Protein levels in brain cytosol and membrane fractions of young female and male human APOE2 and APOE3 knock-in mice [1-216 of 1083]

In these knock-in mice, human APOE2 or APOE3 replaces mouse Apoe. APOE2 is the allele linked to reduced Alzheimer's disease risk. Brains of 3-month-old perfused mice, also labelled with heavy water for turnover measurements, were fractionated into a soluble cytosol and a membrane pellet.

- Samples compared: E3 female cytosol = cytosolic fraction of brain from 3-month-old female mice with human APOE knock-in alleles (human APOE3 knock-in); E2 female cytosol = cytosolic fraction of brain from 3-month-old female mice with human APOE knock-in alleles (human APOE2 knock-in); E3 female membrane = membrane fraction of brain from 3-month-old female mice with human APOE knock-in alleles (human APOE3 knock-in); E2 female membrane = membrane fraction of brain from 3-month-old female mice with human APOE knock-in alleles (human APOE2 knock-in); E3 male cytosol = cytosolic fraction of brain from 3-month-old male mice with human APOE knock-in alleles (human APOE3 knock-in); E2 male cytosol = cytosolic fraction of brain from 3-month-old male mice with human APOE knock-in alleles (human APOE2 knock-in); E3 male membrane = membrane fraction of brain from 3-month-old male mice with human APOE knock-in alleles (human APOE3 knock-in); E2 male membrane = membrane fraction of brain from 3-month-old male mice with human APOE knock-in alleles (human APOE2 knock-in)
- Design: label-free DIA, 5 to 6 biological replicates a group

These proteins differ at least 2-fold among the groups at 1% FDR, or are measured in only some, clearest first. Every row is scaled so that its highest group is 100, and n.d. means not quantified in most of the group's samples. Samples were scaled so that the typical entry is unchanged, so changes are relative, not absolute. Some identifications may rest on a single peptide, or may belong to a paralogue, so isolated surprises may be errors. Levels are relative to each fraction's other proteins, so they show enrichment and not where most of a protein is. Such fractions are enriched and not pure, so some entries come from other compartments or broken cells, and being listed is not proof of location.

| Symbol | Description | E3 female cytosol | E2 female cytosol | E3 female membrane | E2 female membrane | E3 male cytosol | E2 male cytosol | E3 male membrane | E2 male membrane |
| --- | --- | --- | --- | --- | --- | --- | --- | --- | --- |
| H4c1 | Histone H4 | <1 | <1 | 100 | 77 | <1 | <1 | 76 | 79 |
| Mog | Myelin-oligodendrocyte glycoprotein | 1 | 1 | 96 | 88 | <1 | <1 | 99 | 100 |
| Cox4i1 | Cytochrome c oxidase subunit 4 isoform 1, mitochondrial | <1 | <1 | 100 | 86 | 1 | 1 | 77 | 73 |
| Slc25a3 | Solute carrier family 25 member 3 | 3 | 3 | 96 | 87 | 1 | <1 | 100 | 90 |
| H2bc7 | Histone H2B type 1-F/J/L | 1 | 1 | 100 | 66 | 1 | 1 | 65 | 71 |
| Slc25a5 | ADP/ATP translocase 2 | 1 | 1 | 100 | 81 | 2 | 2 | 86 | 83 |
| Sdhb | Succinate dehydrogenase [ubiquinone] iron-sulfur subunit, mitochondrial | 1 | 2 | 100 | 79 | 3 | 3 | 78 | 80 |
| Plp1 | Myelin proteolipid protein | 2 | 2 | 100 | 87 | 2 | 2 | 91 | 86 |
| Slc25a4 | ADP/ATP translocase 1 | 2 | 2 | 100 | 93 | 2 | 2 | 74 | 72 |
| Cisd1 | CDGSH iron-sulfur domain-containing protein 1 | 2 | 2 | 88 | 78 | 4 | 3 | 100 | 95 |
| Uqcrc1 | Cytochrome b-c1 complex subunit 1, mitochondrial | 2 | 2 | 100 | 95 | 3 | 2 | 95 | 90 |
| Vdac1 | Non-selective voltage-gated ion channel VDAC1 | 2 | 2 | 88 | 100 | 2 | 2 | 87 | 86 |
| Vdac2 | Non-selective voltage-gated ion channel VDAC2 | 2 | 2 | 100 | 95 | 2 | 2 | 94 | 94 |
| Mtco2 | Cytochrome c oxidase subunit 2 | 2 | 2 | 100 | 88 | 2 | 1 | 81 | 75 |
| Ndufv1 | NADH dehydrogenase [ubiquinone] flavoprotein 1, mitochondrial | 3 | 2 | 100 | 92 | 4 | 4 | 87 | 83 |
| Ndufv2 | NADH dehydrogenase [ubiquinone] flavoprotein 2, mitochondrial | 2 | 2 | 89 | 100 | 2 | 2 | 85 | 84 |
| Atp5f1a | ATP synthase F(1) complex subunit alpha, mitochondrial | 3 | 3 | 100 | 92 | 3 | 3 | 79 | 74 |
| Slc25a12 | Electrogenic aspartate/glutamate antiporter SLC25A12, mitochondrial | 3 | 3 | 86 | 79 | 1 | 1 | 99 | 100 |
| Vdac3 | Non-selective voltage-gated ion channel VDAC3 | 1 | 1 | 83 | 91 | 1 | 1 | 100 | 97 |
| Ndufs1 | NADH-ubiquinone oxidoreductase 75 kDa subunit, mitochondrial | 4 | 4 | 100 | 83 | 3 | 3 | 86 | 87 |
| Atp5f1b | ATP synthase F(1) complex catalytic subunit beta, mitochondrial | 3 | 4 | 100 | 97 | 4 | 3 | 93 | 99 |
| Atp5po | ATP synthase peripheral stalk subunit OSCP, mitochondrial | 3 | 2 | 100 | 86 | <1 | <1 | 93 | 89 |
| Syngap1 | Ras/Rap GTPase-activating protein SynGAP | 4 | 3 | 98 | 100 | 4 | 4 | 96 | 93 |
| Ndufs3 | NADH dehydrogenase [ubiquinone] iron-sulfur protein 3, mitochondrial | 3 | 3 | 84 | 99 | 3 | 3 | 100 | 94 |
| Hp1bp3 | Heterochromatin protein 1-binding protein 3 | 6 | 6 | 92 | 85 | 5 | 4 | 94 | 100 |
| Serpinb6 | Serpin B6 | 83 | 85 | 10 | 10 | 100 | 99 | 4 | 4 |
| Hepacam | Hepatic and glial cell adhesion molecule | 7 | 5 | 79 | 83 | 5 | 4 | 92 | 100 |
| Tomm70 | Mitochondrial import receptor subunit TOM70 | 2 | 2 | 100 | 81 | 6 | 6 | 75 | 73 |
| Eif4a1 | Eukaryotic initiation factor 4A-I | 89 | 100 | 5 | 5 | 99 | 100 | 8 | 8 |
| Cadm3 | Cell adhesion molecule 3 | 4 | 2 | 91 | 100 | 5 | 4 | 85 | 88 |
| Sdha | Succinate dehydrogenase [ubiquinone] flavoprotein subunit, mitochondrial | 7 | 6 | 65 | 74 | 5 | 5 | 100 | 99 |
| Btbd17 | BTB/POZ domain-containing protein 17 | 8 | 9 | 71 | 80 | 6 | 6 | 96 | 100 |
| Maob | Amine oxidase [flavin-containing] B | 7 | 8 | 71 | 86 | 13 | 13 | 99 | 100 |
| Srcin1 | SRC kinase signaling inhibitor 1 | 9 | 8 | 78 | 88 | 7 | 5 | 98 | 100 |
| Fabp7 | Fatty acid-binding protein, brain | 99 | 100 | 6 | 7 | 87 | 92 | 9 | 9 |
| Mbp | Myelin basic protein | 5 | 4 | 100 | 66 | 5 | 5 | 70 | 70 |
| Slc2a1 | Solute carrier family 2, facilitated glucose transporter member 1 | 7 | 6 | 100 | 87 | 9 | 9 | 97 | 94 |
| Sirt2 | NAD-dependent protein deacetylase sirtuin-2 | 8 | 8 | 92 | 86 | 10 | 9 | 93 | 100 |
| Idh1 | Isocitrate dehydrogenase [NADP] cytoplasmic | 88 | 88 | 11 | 11 | 100 | 100 | 8 | 8 |
| Ahcyl1 | S-adenosylhomocysteine hydrolase-like protein 1 | 8 | 8 | 94 | 87 | 12 | 11 | 96 | 100 |
| Arhgdia | Rho GDP-dissociation inhibitor 1 | 93 | 100 | 15 | 14 | 88 | 93 | 8 | 9 |
| Gpr158 | Metabotropic glycine receptor | 23 | 19 | 100 | 86 | 6 | 6 | 96 | 93 |
| Adam23 | Disintegrin and metalloproteinase domain-containing protein 23 | 8 | 3 | 96 | 100 | 7 | 7 | 86 | 87 |
| Calb2 | Calretinin | 100 | 89 | 6 | 4 | 76 | 89 | 4 | 4 |
| Dpp10 | Inactive dipeptidyl peptidase 10 | 6 | 4 | 100 | 82 | 8 | 7 | 66 | 67 |
| Pclo | Protein piccolo | 4 | 3 | 22 | 41 | 4 | 4 | 100 | 99 |
| Gpm6a | Neuronal membrane glycoprotein M6-a | 5 | 3 | 100 | 82 | 11 | 9 | 84 | 91 |
| Acot7 | Cytosolic acyl coenzyme A thioester hydrolase | 85 | 100 | 11 | 12 | 85 | 87 | 8 | 9 |
| Ctnnb1 | Catenin beta-1 | 23 | 19 | 92 | 100 | 8 | 7 | 96 | 98 |
| Ctnna1 | Catenin alpha-1 | 12 | 9 | 76 | 87 | 10 | 11 | 100 | 100 |
| Cnp | 2',3'-cyclic-nucleotide 3'-phosphodiesterase | 9 | 10 | 100 | 85 | 9 | 9 | 90 | 93 |
| Nt5c | 5'(3')-deoxyribonucleotidase, cytosolic type | 100 | 94 | 7 | 9 | 86 | 94 | 14 | 13 |
| Wbp2 | WW domain-binding protein 2 | 80 | 100 | 13 | 12 | 79 | 76 | 7 | 7 |
| Tpi1 | Triosephosphate isomerase | 87 | 100 | 13 | 13 | 86 | 83 | 10 | 10 |
| Ldhb | L-lactate dehydrogenase B chain | 79 | 85 | 13 | 13 | 95 | 100 | 10 | 10 |
| Akr1b1 | Aldo-keto reductase family 1 member B1 | 95 | 100 | 14 | 13 | 73 | 85 | 10 | 10 |
| Slc2a3 | Solute carrier family 2, facilitated glucose transporter member 3 | 7 | 3 | 79 | 86 | 11 | 9 | 97 | 100 |
| Gnai2 | Guanine nucleotide-binding protein G(i) subunit alpha-2 | 12 | 8 | 91 | 86 | 13 | 12 | 100 | 100 |
| Ank3 | Ankyrin-3 | 10 | 10 | 98 | 93 | 8 | 8 | 98 | 100 |
| Prdx6 | Peroxiredoxin-6 | 100 | 88 | 12 | 12 | 91 | 92 | 11 | 10 |
| Acat2 | Acetyl-CoA acetyltransferase, cytosolic | 88 | 90 | 11 | 13 | 100 | 100 | 9 | 8 |
| Hprt1 | Hypoxanthine-guanine phosphoribosyltransferase | 97 | 100 | 15 | 14 | 95 | 94 | 11 | 11 |
| Dlg4 | Disks large homolog 4 | 11 | 12 | 84 | 87 | 13 | 13 | 100 | 98 |
| Camk2a | Calcium/calmodulin-dependent protein kinase type II subunit alpha | 9 | 7 | 100 | 91 | 12 | 11 | 83 | 81 |
| Hint1 | Adenosine 5'-monophosphoramidase HINT1 | 91 | 92 | 14 | 13 | 97 | 100 | 12 | 11 |
| Got1 | Aspartate aminotransferase, cytoplasmic | 96 | 100 | 13 | 13 | 94 | 96 | 11 | 11 |
| Pebp1 | Phosphatidylethanolamine-binding protein 1 | 100 | 100 | 12 | 11 | 90 | 93 | 10 | 10 |
| Camk2b | Calcium/calmodulin-dependent protein kinase type II subunit beta | 11 | 10 | 100 | 96 | 11 | 11 | 86 | 87 |
| Psmc4 | 26S proteasome regulatory subunit 6B | 80 | 81 | 11 | 12 | 100 | 100 | 12 | 12 |
| Pdxp | Chronophin | 100 | 97 | 14 | 16 | 82 | 92 | 11 | 10 |
| Ptpn5 | Tyrosine-protein phosphatase non-receptor type 5 | 27 | 31 | 100 | 83 | 62 | 62 | 5 | 5 |
| Plec | Plectin | 17 | 17 | 100 | 91 | 8 | 7 | 98 | 95 |
| Gpm6b | Neuronal membrane glycoprotein M6-b | 8 | 7 | 90 | 72 | 8 | 7 | 98 | 100 |
| Usp14 | Ubiquitin carboxyl-terminal hydrolase 14 | 94 | 100 | 26 | 27 | 96 | 98 | 11 | 12 |
| Slc12a2 | Solute carrier family 12 member 2 | 14 | 11 | 100 | 96 | 8 | 9 | 88 | 91 |
| Kcnab2 | Voltage-gated potassium channel subunit beta-2 | 18 | 17 | 80 | 79 | 10 | 9 | 100 | 98 |
| Esd | S-formylglutathione hydrolase | 74 | 100 | 13 | 14 | 89 | 86 | 11 | 12 |
| Gstm1 | Glutathione S-transferase Mu 1 | 100 | 100 | 14 | 15 | 72 | 76 | 10 | 10 |
| Cotl1 | Coactosin-like protein | 67 | 82 | 18 | 19 | 100 | 95 | 11 | 13 |
| Clasp1 | CLIP-associating protein 1 | 13 | 12 | 87 | 88 | 17 | 16 | 100 | 99 |
| Igsf8 | Immunoglobulin superfamily member 8 | 13 | 10 | 99 | 95 | 12 | 12 | 100 | 100 |
| Sod1 | Superoxide dismutase [Cu-Zn] | 72 | 70 | 11 | 10 | 100 | 85 | 9 | 9 |
| Nlgn3 | Neuroligin-3 | 16 | 11 | 98 | 96 | 10 | 10 | 100 | 100 |
| Eno2 | Gamma-enolase | 98 | 100 | 14 | 14 | 100 | 100 | 12 | 13 |
| Anxa6 | Annexin A6 | 16 | 13 | 100 | 97 | 8 | 8 | 97 | 96 |
| Cd47 | Leukocyte surface antigen CD47 | 9 | 7 | 80 | 72 | 7 | 6 | 98 | 100 |
| Blmh | Bleomycin hydrolase | 91 | 95 | 20 | 19 | 100 | 94 | 7 | 7 |
| Actn1 | Alpha-actinin-1 | 13 | 12 | 90 | 87 | 12 | 11 | 100 | 94 |
| Uba5 | Ubiquitin-like modifier-activating enzyme 5 | 85 | 100 | 17 | 19 | 85 | 84 | 13 | 14 |
| Adss2 | Adenylosuccinate synthetase isozyme 2 | 87 | 100 | 15 | 15 | 86 | 84 | 13 | 13 |
| Otub1 | Ubiquitin thioesterase OTUB1 | 100 | 100 | 20 | 24 | 96 | 95 | 10 | 10 |
| Ctnnd2 | Catenin delta-2 | 8 | 6 | 100 | 94 | 11 | 10 | 96 | 100 |
| Gdi1 | Rab GDP dissociation inhibitor alpha | 94 | 94 | 15 | 14 | 98 | 100 | 11 | 11 |
| Glo1 | Lactoylglutathione lyase | 90 | 100 | 15 | 15 | 86 | 83 | 14 | 13 |
| Eno1 | Alpha-enolase | 90 | 100 | 14 | 14 | 83 | 84 | 14 | 14 |
| Atp1a4 | Sodium/potassium-transporting ATPase subunit alpha-4 | 6 | 3 | 68 | 73 | 9 | 7 | 100 | 95 |
| Gk | Glycerol kinase | 15 | 16 | 99 | 89 | 14 | 14 | 100 | 100 |
| Septin8 | Septin-8 | 8 | 7 | 100 | 82 | 26 | 30 | 80 | 82 |
| Negr1 | Neuronal growth regulator 1 | 3 | 2 | 100 | 98 | 8 | 6 | 62 | 55 |
| Park7 | Parkinson disease protein 7 homolog | 74 | 96 | 16 | 18 | 100 | 100 | 14 | 14 |
| Pycr2 | Pyrroline-5-carboxylate reductase 2 | 16 | 16 | 100 | 100 | 12 | 14 | 78 | 84 |
| Ppa1 | Inorganic pyrophosphatase | 98 | 100 | 12 | 15 | 89 | 90 | 15 | 15 |
| Lta4h | Leukotriene A-4 hydrolase | 69 | 87 | 12 | 14 | 98 | 100 | 11 | 11 |
| Pgk1 | Phosphoglycerate kinase 1 | 87 | 86 | 16 | 15 | 97 | 100 | 14 | 13 |
| Acp1 | Low molecular weight phosphotyrosine protein phosphatase | 100 | 95 | 20 | 19 | 98 | 99 | 13 | 14 |
| Gnaz | Guanine nucleotide-binding protein G(z) subunit alpha | 13 | 6 | 93 | 100 | 11 | 9 | 86 | 89 |
| Pafah1b2 | Platelet-activating factor acetylhydrolase IB subunit alpha2 | 75 | 81 | 15 | 16 | 100 | 93 | 15 | 14 |
| G6pdx | Glucose-6-phosphate 1-dehydrogenase X | 100 | 96 | 16 | 16 | 90 | 86 | 10 | 10 |
| Pls3 | Plastin-3 | 89 | 89 | 17 | 17 | 100 | 100 | 16 | 15 |
| Aldoc | Fructose-bisphosphate aldolase C | 88 | 100 | 14 | 15 | 92 | 85 | 16 | 16 |
| Gria2 | Glutamate receptor 2 | 14 | 14 | 90 | 85 | 10 | 9 | 95 | 100 |
| Slc3a2 | Amino acid transporter heavy chain SLC3A2 | 10 | 5 | 100 | 99 | 13 | 10 | 88 | 85 |
| Pygb | Glycogen phosphorylase, brain form | 100 | 96 | 20 | 18 | 97 | 97 | 15 | 14 |
| Pkm | Pyruvate kinase PKM | 89 | 100 | 15 | 15 | 97 | 94 | 16 | 17 |
| Hnrnpa2b1 | Heterogeneous nuclear ribonucleoproteins A2/B1 | 21 | 23 | 100 | 89 | 16 | 15 | 94 | 96 |
| Ak1 | Adenylate kinase isoenzyme 1 | 91 | 100 | 13 | 15 | 67 | 68 | 17 | 18 |
| Aldoa | Fructose-bisphosphate aldolase A | 78 | 84 | 24 | 23 | 97 | 100 | 16 | 15 |
| Uba1 | Ubiquitin-like modifier-activating enzyme 1 | 72 | 83 | 15 | 13 | 100 | 100 | 14 | 14 |
| Pdxk | Pyridoxal kinase | 83 | 100 | 16 | 17 | 74 | 71 | 15 | 16 |
| Gpc1 | Glypican-1 | 10 | 13 | 35 | 44 | 7 | 6 | 97 | 100 |
| Actr3b | Actin-related protein 3B | 27 | 30 | 40 | 41 | 100 | 96 | 17 | 16 |
| Cndp2 | Cytosolic non-specific dipeptidase | 91 | 97 | 17 | 16 | 100 | 97 | 17 | 18 |
| Gda | Guanine deaminase | 89 | 100 | 17 | 17 | 63 | 62 | 13 | 13 |
| Aldh1a1 | Aldehyde dehydrogenase 1A1 | 100 | 100 | 18 | 17 | 95 | 97 | 16 | 16 |
| Spr | Sepiapterin reductase | 86 | 94 | 16 | 16 | 92 | 100 | 17 | 17 |
| Akr1a1 | Aldo-keto reductase family 1 member A1 | 95 | 100 | 18 | 18 | 100 | 96 | 16 | 15 |
| Ahcy | Adenosylhomocysteinase | 90 | 90 | 17 | 17 | 99 | 100 | 17 | 16 |
| Slc12a5 | Solute carrier family 12 member 5 | 9 | 7 | 100 | 95 | 15 | 13 | 83 | 81 |
| Bcas1 | Breast carcinoma-amplified sequence 1 homolog | 21 | 18 | 60 | 58 | 9 | 8 | 100 | 99 |
| Nono | Non-POU domain-containing octamer-binding protein | 16 | 22 | 100 | 94 | 18 | 21 | 95 | 92 |
| Uqcrc2 | Cytochrome b-c1 complex subunit 2, mitochondrial | 13 | 12 | 97 | 75 | 6 | 5 | 100 | 100 |
| Prdx2 | Peroxiredoxin-2 | 96 | 100 | 18 | 17 | 92 | 92 | 16 | 17 |
| Ca2 | Carbonic anhydrase 2 | 84 | 100 | 15 | 18 | 80 | 77 | 17 | 17 |
| Gpi | Glucose-6-phosphate isomerase | 81 | 93 | 18 | 18 | 99 | 100 | 17 | 17 |
| Pgp | Glycerol-3-phosphate phosphatase | 100 | 100 | 11 | 12 | 72 | 75 | 10 | 9 |
| Txn | Thioredoxin | 73 | 89 | 19 | 16 | 100 | 99 | 19 | 20 |
| Atp1b2 | Sodium/potassium-transporting ATPase subunit beta-2 | 12 | 5 | 99 | 98 | 16 | 12 | 100 | 93 |
| Ntm | Neurotrimin | 16 | 14 | 100 | 88 | 8 | 7 | 93 | 95 |
| Dpp3 | Dipeptidyl peptidase 3 | 91 | 100 | 19 | 21 | 98 | 94 | 14 | 13 |
| Myadm | Myeloid-associated differentiation marker | 6 | 6 | 100 | 61 | 6 | 7 | 93 | 87 |
| Pygm | Glycogen phosphorylase, muscle form | 96 | 100 | 19 | 21 | 90 | 91 | 17 | 16 |
| Psma2 | Proteasome subunit alpha type-2 | 85 | 100 | 22 | 22 | 71 | 68 | 18 | 17 |
| Acyp1 | Acylphosphatase-1 | 91 | 100 | 20 | 20 | 91 | 92 | 17 | 17 |
| Ablim2 | Actin-binding LIM protein 2 | 7 | 6 | 100 | 76 | 10 | 11 | 90 | 92 |
| Hsp90aa1 | Heat shock protein HSP 90-alpha | 61 | 66 | 12 | 12 | 100 | 100 | 26 | 26 |
| Eif5a | Eukaryotic translation initiation factor 5A-1 | 76 | 74 | 15 | 15 | 92 | 100 | 15 | 16 |
| Atp2b2 | Plasma membrane calcium-transporting ATPase 2 | 11 | 5 | 80 | 88 | 12 | 11 | 100 | 98 |
| Ddt | D-dopachrome decarboxylase | 98 | 100 | 19 | 19 | 97 | 98 | 17 | 18 |
| Grhpr | Glyoxylate reductase/hydroxypyruvate reductase | 100 | 94 | 29 | 24 | 92 | 100 | 12 | 11 |
| Scrn1 | Secernin-1 | 89 | 100 | 18 | 20 | 90 | 88 | 18 | 19 |
| Psmb5 | Proteasome subunit beta type-5 | 90 | 100 | 18 | 20 | 80 | 76 | 22 | 20 |
| Impa1 | Inositol monophosphatase 1 | 94 | 95 | 12 | 13 | 99 | 100 | 8 | 8 |
| Cadm1 | Cell adhesion molecule 1 | 9 | 8 | 100 | 78 | 12 | 11 | 74 | 69 |
| Atp1a1 | Sodium/potassium-transporting ATPase subunit alpha-1 | 11 | 6 | 100 | 85 | 14 | 12 | 89 | 89 |
| Nptn | Neuroplastin | 14 | 6 | 81 | 89 | 11 | 9 | 100 | 91 |
| Mat2a | S-adenosylmethionine synthase isoform type-2 | 97 | 99 | 18 | 18 | 100 | 99 | 18 | 20 |
| Pgm1 | Phosphoglucomutase-1 | 90 | 100 | 13 | 15 | 82 | 83 | 13 | 12 |
| Vcp | Transitional endoplasmic reticulum ATPase | 58 | 59 | 19 | 19 | 100 | 98 | 18 | 18 |
| Rad23b | UV excision repair protein RAD23 homolog B | 76 | 84 | 10 | 10 | 100 | 100 | 11 | 12 |
| Hnrnpl | Heterogeneous nuclear ribonucleoprotein L | 22 | 19 | 81 | 81 | 14 | 15 | 95 | 100 |
| Pfn1 | Profilin-1 | 72 | 72 | 15 | 15 | 94 | 100 | 15 | 14 |
| Pgd | 6-phosphogluconate dehydrogenase, decarboxylating | 87 | 100 | 17 | 19 | 74 | 69 | 22 | 22 |
| Cnksr2 | Connector enhancer of kinase suppressor of ras 2 | 12 | 11 | 80 | 87 | 23 | 22 | 98 | 100 |
| Uchl1 | Ubiquitin carboxyl-terminal hydrolase isozyme L1 | 100 | 92 | 22 | 16 | 86 | 94 | 12 | 11 |
| Anxa7 | Annexin A7 | 17 | 13 | 95 | 88 | 17 | 15 | 100 | 97 |
| Hk2 | Hexokinase-2 | 18 | 24 | 87 | 79 | 18 | 19 | 96 | 100 |
| Hk1 | Hexokinase-1 | 17 | 22 | 95 | 86 | 18 | 19 | 100 | 99 |
| Cpne5 | Copine-5 | 19 | 11 | 98 | 100 | 14 | 14 | 93 | 94 |
| Npepps | Puromycin-sensitive aminopeptidase | 95 | 100 | 19 | 20 | 95 | 92 | 20 | 19 |
| Ptpa | Serine/threonine-protein phosphatase 2A activator | 71 | 74 | 17 | 17 | 96 | 100 | 18 | 17 |
| Alb | Albumin | 100 | 79 | 7 | 7 | 64 | 71 | 6 | 10 |
| Ttyh1 | Protein tweety homolog 1 | 16 | 11 | 87 | 86 | 8 | 7 | 100 | 98 |
| Pgls | 6-phosphogluconolactonase | 100 | 79 | 17 | 18 | 78 | 92 | 11 | 11 |
| Dpysl2 | Dihydropyrimidinase-related protein 2 | 91 | 100 | 19 | 20 | 83 | 84 | 20 | 21 |
| Ube2k | Ubiquitin-conjugating enzyme E2 K | 93 | 90 | 26 | 21 | 91 | 100 | 16 | 14 |
| Camk2g | Calcium/calmodulin-dependent protein kinase type II subunit gamma | 12 | 11 | 99 | 79 | 17 | 15 | 100 | 93 |
| Slc6a11 | Sodium- and chloride-dependent GABA transporter 3 | 9 | 5 | 100 | 100 | 14 | 12 | 81 | 83 |
| Cd200 | OX-2 membrane glycoprotein | 9 | 7 | 100 | 91 | 14 | 11 | 79 | 76 |
| Hadha | Trifunctional enzyme subunit alpha, mitochondrial | 27 | 27 | 100 | 96 | 11 | 11 | 68 | 70 |
| Psmb1 | Proteasome subunit beta type-1 | 90 | 100 | 21 | 22 | 84 | 83 | 19 | 20 |
| Gpd1l | Glycerol-3-phosphate dehydrogenase 1-like protein | 99 | 100 | 19 | 19 | 79 | 74 | 16 | 16 |
| Slc1a3 | Excitatory amino acid transporter 1 | 10 | 5 | 83 | 94 | 9 | 8 | 99 | 100 |
| Rap2b | Ras-related protein Rap-2b | 13 | 8 | 73 | 88 | 13 | 10 | 100 | 95 |
| Rap2a | Ras-related protein Rap-2a | 13 | 9 | 90 | 82 | 21 | 14 | 100 | 96 |
| Nars1 | Asparagine--tRNA ligase, cytoplasmic | 87 | 90 | 20 | 20 | 96 | 100 | 20 | 20 |
| Gstp1 | Glutathione S-transferase P 1 | 100 | 87 | 17 | 18 | 83 | 78 | 18 | 17 |
| Cacybp | Calcyclin-binding protein | 84 | 86 | 12 | 10 | 100 | 99 | 11 | 11 |
| Alcam | CD166 antigen | 12 | 7 | 98 | 100 | 12 | 11 | 86 | 83 |
| Lsamp | Limbic system-associated membrane protein | 5 | 7 | 36 | 64 | 5 | 4 | 100 | 98 |
| Psmd13 | 26S proteasome non-ATPase regulatory subunit 13 | 90 | 88 | 15 | 16 | 100 | 96 | 16 | 19 |
| Tkt | Transketolase | 85 | 100 | 17 | 20 | 98 | 95 | 17 | 18 |
| Aqp4 | Aquaporin-4 | 13 | 7 | 81 | 68 | 10 | 8 | 100 | 89 |
| Slc4a4 | Electrogenic sodium bicarbonate cotransporter 1 | 12 | 6 | 100 | 99 | 12 | 10 | 90 | 94 |
| Pde1a | Dual specificity calcium/calmodulin-dependent 3',5'-cyclic nucleotide phosphodiesterase 1A | 76 | 88 | 3 | 6 | 100 | 98 | 12 | 11 |
| Homer1 | Homer protein homolog 1 | 16 | 14 | 94 | 87 | 21 | 21 | 100 | 94 |
| Rida | 2-iminobutanoate/2-iminopropanoate deaminase | 100 | 97 | 16 | 15 | 84 | 83 | 16 | 17 |
| Pfkm | ATP-dependent 6-phosphofructokinase, muscle type | 78 | 87 | 30 | 32 | 99 | 100 | 21 | 20 |
| Abce1 | ATP-binding cassette sub-family E member 1 | 89 | 100 | 21 | 19 | 41 | 40 | 14 | 15 |
| Gnai1 | Guanine nucleotide-binding protein G(i) subunit alpha-1 | 13 | 11 | 92 | 92 | 16 | 11 | 98 | 100 |
| Nme2 | Nucleoside diphosphate kinase B | 100 | 91 | 8 | 5 | 89 | 96 | 5 | 4 |
| Atp2b4 | Plasma membrane calcium-transporting ATPase 4 | 11 | 6 | 100 | 97 | 12 | 11 | 76 | 74 |
| Adss1 | Adenylosuccinate synthetase isozyme 1 | 98 | 100 | 19 | 17 | 90 | 86 | 13 | 14 |
| Ubqln2 | Ubiquilin-2 | 94 | 100 | 25 | 27 | 79 | 80 | 20 | 20 |
| Gnao1 | Guanine nucleotide-binding protein G(o) subunit alpha | 15 | 10 | 87 | 83 | 19 | 17 | 99 | 100 |
| Crmp1 | Dihydropyrimidinase-related protein 1 | 81 | 89 | 21 | 22 | 100 | 95 | 21 | 22 |
| Stx1a | Syntaxin-1A | 12 | 8 | 89 | 88 | 17 | 16 | 100 | 94 |
| Gnaq | Guanine nucleotide-binding protein G(q) subunit alpha | 16 | 12 | 55 | 59 | 17 | 15 | 99 | 100 |
| Pgam1 | Phosphoglycerate mutase 1 | 79 | 76 | 14 | 13 | 89 | 100 | 12 | 12 |
| Stx1b | Syntaxin-1B | 10 | 8 | 100 | 86 | 16 | 16 | 79 | 78 |
| Psma7 | Proteasome subunit alpha type-7 | 86 | 94 | 25 | 26 | 98 | 100 | 21 | 21 |
| Rbm14 | RNA-binding protein 14 | 30 | 30 | 82 | 77 | 21 | 22 | 95 | 100 |
| Sirpa | Tyrosine-protein phosphatase non-receptor type substrate 1 | 14 | 10 | 81 | 95 | 12 | 11 | 100 | 95 |
| Sars1 | Serine--tRNA ligase, cytoplasmic | 85 | 84 | 21 | 23 | 98 | 100 | 21 | 21 |
| Prkcg | Protein kinase C gamma type | 20 | 18 | 94 | 90 | 25 | 24 | 99 | 100 |
| Atp1a3 | Sodium/potassium-transporting ATPase subunit alpha-3 | 11 | 6 | 100 | 81 | 14 | 12 | 94 | 88 |
| Pafah1b1 | Platelet-activating factor acetylhydrolase IB subunit beta | 76 | 87 | 24 | 23 | 97 | 100 | 22 | 21 |

Histones H4 and H2B, the VDAC channels, the ADP/ATP translocases and myelin Mog and Plp1 are concentrated in the membrane fractions, a pellet that evidently also collects nuclear material. In contrast, Serpin B6 and eIF4A1 are found almost only in the cytosol. Within each sex and fraction the two genotypes mostly track each other closely, while comparisons between sexes span separately processed sets.